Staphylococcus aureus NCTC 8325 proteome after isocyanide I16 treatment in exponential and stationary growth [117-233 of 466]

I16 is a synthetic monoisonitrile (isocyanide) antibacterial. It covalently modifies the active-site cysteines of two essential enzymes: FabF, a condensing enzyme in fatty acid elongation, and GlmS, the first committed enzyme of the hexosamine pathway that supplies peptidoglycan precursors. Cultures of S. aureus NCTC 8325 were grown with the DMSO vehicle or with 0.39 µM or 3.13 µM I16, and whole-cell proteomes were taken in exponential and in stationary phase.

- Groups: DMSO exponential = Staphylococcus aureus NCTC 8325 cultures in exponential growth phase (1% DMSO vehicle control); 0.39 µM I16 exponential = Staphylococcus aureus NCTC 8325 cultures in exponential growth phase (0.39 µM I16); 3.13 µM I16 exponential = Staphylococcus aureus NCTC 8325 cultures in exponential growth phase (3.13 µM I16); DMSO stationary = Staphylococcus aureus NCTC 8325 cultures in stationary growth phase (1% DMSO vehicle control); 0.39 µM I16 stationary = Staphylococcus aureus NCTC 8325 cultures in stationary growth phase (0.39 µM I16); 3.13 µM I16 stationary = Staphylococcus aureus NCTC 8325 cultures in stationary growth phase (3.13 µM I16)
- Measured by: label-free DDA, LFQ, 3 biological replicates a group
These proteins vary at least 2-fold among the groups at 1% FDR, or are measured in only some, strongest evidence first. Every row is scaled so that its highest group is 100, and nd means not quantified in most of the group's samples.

gene	protein id	protein	DMSO exponential	0.39 µM I16 exponential	3.13 µM I16 exponential	DMSO stationary	0.39 µM I16 stationary	3.13 µM I16 stationary
SAOUHSC_02519	Q2FW01	N-acetyltransferase domain-containing protein	36	50	55	94	94	100
SAOUHSC_01450	Q2FYJ4	Amino acid permease	49	100	50	70	78	20
arlR	Q9KJN4	Response regulator ArlR	42	37	39	100	80	70
SAOUHSC_00838	Q2FZZ6	DUF1963 domain-containing protein	40	41	43	45	54	100
SAOUHSC_03045	Q2FUQ9	Cold shock protein CspA	100	68	51	42	33	26
SAOUHSC_00655	Q2G1Z0	DhaK domain-containing protein	39	54	75	73	78	100
mgt	Q93Q23	Monofunctional glycosyltransferase	34	38	100	51	51	86
pgk	Q2G031	Phosphoglycerate kinase	75	73	100	49	40	34
SAOUHSC_02554	Q2FVW9	Fe/B12 periplasmic-binding domain-containing protein	51	75	100	39	57	86
rplA	Q2G0P0	Large ribosomal subunit protein uL1	100	83	73	60	59	45
SAOUHSC_00311	Q2G144	PTS EIIB type-2 domain-containing protein	45	59	100	32	28	33
rpmG2	Q2FY22	Large ribosomal subunit protein bL33B	100	85	40	70	51	11
SAOUHSC_02933	Q2FV10	Betaine aldehyde dehydrogenase	55	57	100	26	25	33
SAOUHSC_02751	Q2FVG3	Carboxylic ester hydrolase	26	25	34	100	80	63
SAOUHSC_00926	Q2FZR4	Oligopeptide ABC transporter, ATP-binding protein, putative	nd	nd	8	44	100	16
SAOUHSC_01716	Q2FXW5	Peptidase_U32_C domain-containing protein	100	80	61	48	45	37
SAOUHSC_02778	Q2FVD5	Uncharacterized oxidoreductase SAOUHSC_02778	39	52	85	63	74	100
SAOUHSC_02845	Q2FV89	Thioredoxin domain-containing protein	nd	22	52	44	38	100
sdrC	Q2G0L5	Serine-aspartate repeat-containing protein C	38	42	23	100	64	34
SAOUHSC_00951	Q2FZP9	Putative phosphoesterase SAOUHSC_00951	50	51	38	100	100	70
betA	Q2FV11	Oxygen-dependent choline dehydrogenase	66	64	100	32	27	43
SAOUHSC_00162	Q2G1G2	Type I restriction enzyme endonuclease subunit	45	47	36	92	100	70
purD	Q2FZI5	Phosphoribosylamine--glycine ligase	63	43	29	100	75	25
deoC	Q2FWB9	Deoxyribose-phosphate aldolase	40	54	58	66	79	100
SAOUHSC_00367	Q2G0Z4	L-cystine uptake protein TcyP	35	34	29	100	60	37
SAOUHSC_02682	Q2FVM0	Uroporphyrinogen-III C-methyltransferase	58	82	100	24	35	44
pyrB	Q2FZ75	Aspartate carbamoyltransferase catalytic subunit	100	78	31	83	71	58
SAOUHSC_00927	Q2FZR3	Oligopeptide ABC transporter, substrate-binding protein, putative	20	27	61	72	100	74
agrB	Q2FWM7	Accessory gene regulator protein B	54	44	26	91	100	53
glcB	Q2FV87	PTS system glucoside-specific EIICBA component	100	94	69	61	49	28
vraR	Q2FX09	Response regulator protein VraR	43	45	100	43	45	89
purC	Q2FZJ3	Phosphoribosylaminoimidazole-succinocarboxamide synthase	81	47	27	100	100	36
SAOUHSC_01456	Q2FYI9	PepSY domain-containing protein	63	100	75	25	46	37
truA	Q2FW37	tRNA pseudouridine synthase A	92	100	19	28	28	14
SAOUHSC_02154	Q2FWW7	ABC transporter, ATP-binding protein, putative	26	16	18	90	100	25
SAOUHSC_02912	Q2FV27	3-dmu-9_3-mt domain-containing protein	53	65	100	35	64	87
SAOUHSC_02442	Q2FW65	DUF2273 domain-containing protein	20	nd	nd	100	52	nd
SAOUHSC_00964	Q2FZN6	DUF2187 domain-containing protein	94	100	92	41	50	50
SAOUHSC_01661	Q2FY13	tRNA (Adenine-N(1))-methyltransferase	100	88	69	57	54	37
SAOUHSC_02100	Q2FX07	DUF2154 domain-containing protein	25	36	74	46	44	100
SAOUHSC_01990	Q2FX87	Amino acid ABC transporter, ATP-binding protein, putative	11	24	51	66	99	100
purH	Q2FZI6	Bifunctional purine biosynthesis protein PurH	90	70	41	100	91	39
carB	Q2FZ72	Carbamoyl phosphate synthase large chain	100	72	28	55	42	41
SAOUHSC_02409	Q2FW91	Arginase	48	37	43	92	100	71
SAOUHSC_00845	Q2FZY9	UPF0337 protein SAOUHSC_00845	48	43	27	100	82	46
aldH1	Q2FWX9	4,4'-diaponeurosporen-aldehyde dehydrogenase	39	50	65	96	86	100
SAOUHSC_02276	Q2FWL3	MutS domain V protein	69	62	28	96	100	53
SAOUHSC_00716	Q2G2G1	DoxX family protein	37	30	30	100	71	59
SAOUHSC_00405	Q2G0W9	Uncharacterized lipoprotein SAOUHSC_00405	46	44	37	100	69	40
SAOUHSC_02465	Q2FW52	Uncharacterized hydrolase SAOUHSC_02465	41	55	65	67	82	100
SAOUHSC_02699	Q2FVL2	Amino acid ABC transporter substrate-binding protein	93	100	82	54	58	41
ssaA	Q2FV55	Staphylococcal secretory antigen SsaA	100	83	38	28	36	36
purL	Q2FZJ0	Phosphoribosylformylglycinamidine synthase subunit PurL	68	61	37	100	76	33
SAOUHSC_00819	Q2G009	Cold shock protein CspA	100	70	52	44	45	37
queC	Q2G1X6	7-cyano-7-deazaguanine synthase	100	79	63	58	48	29
SAOUHSC_02844	Q2FV90	Abhydrolase_3 domain-containing protein	47	58	75	100	88	100
hutG	Q2FVT2	Formimidoylglutamase	49	49	41	100	100	67
SAOUHSC_02583	Q2FVV8	Transcriptional regulator, putative	44	46	100	52	50	98
SAOUHSC_02840	Q2FV94	L-serine deaminase	100	54	37	59	30	41
dabA	Q2G0W1	Probable inorganic carbon transporter subunit DabA	30	49	100	23	24	43
SAOUHSC_00074	Q2G1N4	Periplasmic binding protein, putative	57	83	99	42	72	100
sarZ	Q2FVN3	HTH-type transcriptional regulator SarZ	82	60	27	100	75	37
SAOUHSC_00422	Q2G0V3	Trans-sulfuration enzyme family protein, putative	81	100	74	46	51	32
SAOUHSC_00806	Q2G021	Uncharacterized protein	62	58	30	100	73	50
SAOUHSC_01710	Q2FXX0	Acetyl-CoA carboxylase, biotin carboxyl carrier protein, putative	63	35	26	100	74	32
SAOUHSC_02618	Q2FVS4	ABC-2 type transporter transmembrane domain-containing protein	43	51	31	100	96	54
SAOUHSC_01104	Q2FZC8	Succinate dehydrogenase, flavoprotein chain TC0881, putative	58	44	47	100	99	84
ald2	Q2FXL7	Alanine dehydrogenase 2	42	41	47	90	100	71
guaC	Q2FYU4	GMP reductase	100	64	51	64	55	32
SAOUHSC_01493	Q2FYF9	30S ribosomal protein S1, putative	44	50	67	100	87	78
SAOUHSC_02830	Q2FVA3	D-lactate dehydrogenase	32	59	86	53	82	100
rplD	Q2FW07	Large ribosomal subunit protein uL4	100	83	72	54	61	47
rpmD	P0A0G2	Large ribosomal subunit protein uL30	100	91	71	63	61	45
SAOUHSC_02430	Q2FW75	ABC transporter periplasmic binding protein, putative	44	70	75	55	69	100
SAOUHSC_02542	Q2FVY0	Molybdopterin molybdenumtransferase	50	56	57	71	84	100
isdI	Q2G1J2	Heme oxygenase (staphylobilin-producing) 2	44	54	60	64	73	100
pflA	Q2G1D7	Pyruvate formate-lyase-activating enzyme	94	100	76	42	40	33
SAOUHSC_00312	Q2G143	Mannitol-specific phosphotransferase enzyme IIA component	91	100	95	38	40	47
rplR	Q2FW22	Large ribosomal subunit protein uL18	100	85	68	61	62	44
panD	Q2FV23	Aspartate 1-decarboxylase	80	88	100	21	32	25
moaA	P69848	GTP 3',8-cyclase	88	100	70	60	56	35
SAOUHSC_01594	Q2FY71	Aldo_ket_red domain-containing protein	44	54	73	56	66	100
SAOUHSC_00310	Q2G145	Ascorbate-specific PTS system EIIC component	43	62	100	30	36	44
SAOUHSC_02905	Q2FV34	DUF4176 domain-containing protein	41	46	44	100	85	61
SAOUHSC_02670	Q2FVN2	SHSP domain-containing protein	32	40	100	58	55	81
SAOUHSC_02979	Q2G222	N-acetylmuramoyl-L-alanine amidase domain-containing protein SAOUHSC_02979	72	75	100	44	32	57
SAOUHSC_00135	Q2G1I7	DUF4242 domain-containing protein	100	63	37	32	28	nd
SAOUHSC_00253	Q2G193	Uncharacterized protein	91	100	41	90	85	33
SAOUHSC_02388	Q2FWB0	HTH arsR-type domain-containing protein	40	57	63	53	58	100
SAOUHSC_00438	Q2G0T9	Alpha amylase family protein, putative	86	100	84	39	45	45
SAOUHSC_00204	Q2G2P2	Nitric oxide dioxygenase	51	81	100	49	63	96
SAOUHSC_01999	Q2G280	NADH-dependent peroxiredoxin	44	53	73	57	64	100
SAOUHSC_02382	Q2FWB6	DUF393 domain-containing protein	37	64	100	49	70	97
SAOUHSC_01108	Q2FZC4	Phosphoesterase	30	40	53	43	44	100
ribH	Q2FXG2	6,7-dimethyl-8-ribityllumazine synthase	100	69	47	59	46	42
lrgA	P72358	Antiholin-like protein LrgA	85	100	41	32	47	52
SAOUHSC_00895	Q2FZU5	Glutamate dehydrogenase	51	49	52	96	100	81
SAOUHSC_00164	Q2G1G0	Sce7725 family protein	54	49	42	100	87	85
ndk	Q2FYG7	Nucleoside diphosphate kinase	64	53	37	81	100	63
mraZ	Q2FZ97	Transcriptional regulator MraZ	50	47	44	100	93	89
nrdI	Q2G079	Protein NrdI	100	60	28	70	84	62
SAOUHSC_01802	Q2FXN3	Citrate synthase (unknown stereospecificity)	57	37	37	85	100	57
SAOUHSC_00410	Q2G0W4	CobW C-terminal domain-containing protein	100	83	42	52	31	35
SAOUHSC_00652	Q2G1Z3	Iron compound ABC transporter, ATP-binding protein	69	84	100	39	41	53
sarX	Q2G0D1	HTH-type transcriptional regulator SarX	30	22	19	100	47	24
SAOUHSC_01287	Q2FYY6	Glutamine synthetase	100	73	57	84	72	46
SAOUHSC_02259	Q2FWM9	CN hydrolase domain-containing protein	41	57	57	38	56	100
rplM	Q2FW38	Large ribosomal subunit protein uL13	100	82	70	47	51	49
bipA	Q2G1Y6	50S ribosomal subunit assembly factor BipA	100	77	66	50	49	45
SAOUHSC_02460	Q2FW57	Aldo_ket_red domain-containing protein	44	58	100	43	53	93
pyrC	Q2FZ74	Dihydroorotase	100	80	27	65	53	45
SAOUHSC_01800	Q2FXN6	Two-component response regulator, putative	42	44	52	64	82	100
SAOUHSC_01816	Q2FXL9	Uncharacterized peptidase SAOUHSC_01816	47	58	74	65	69	100
ssaA2	Q2G2J2	Staphylococcal secretory antigen ssaA2	100	98	63	61	64	39
SAOUHSC_02110	Q2FWZ6	Exonuclease domain-containing protein	51	40	100	30	19	30
rplL	P48860	Large ribosomal subunit protein bL12	100	91	75	75	71	45
SAOUHSC_02729	Q2FVI1	Amino acid ABC transporter-like protein, putative	32	47	71	74	100	49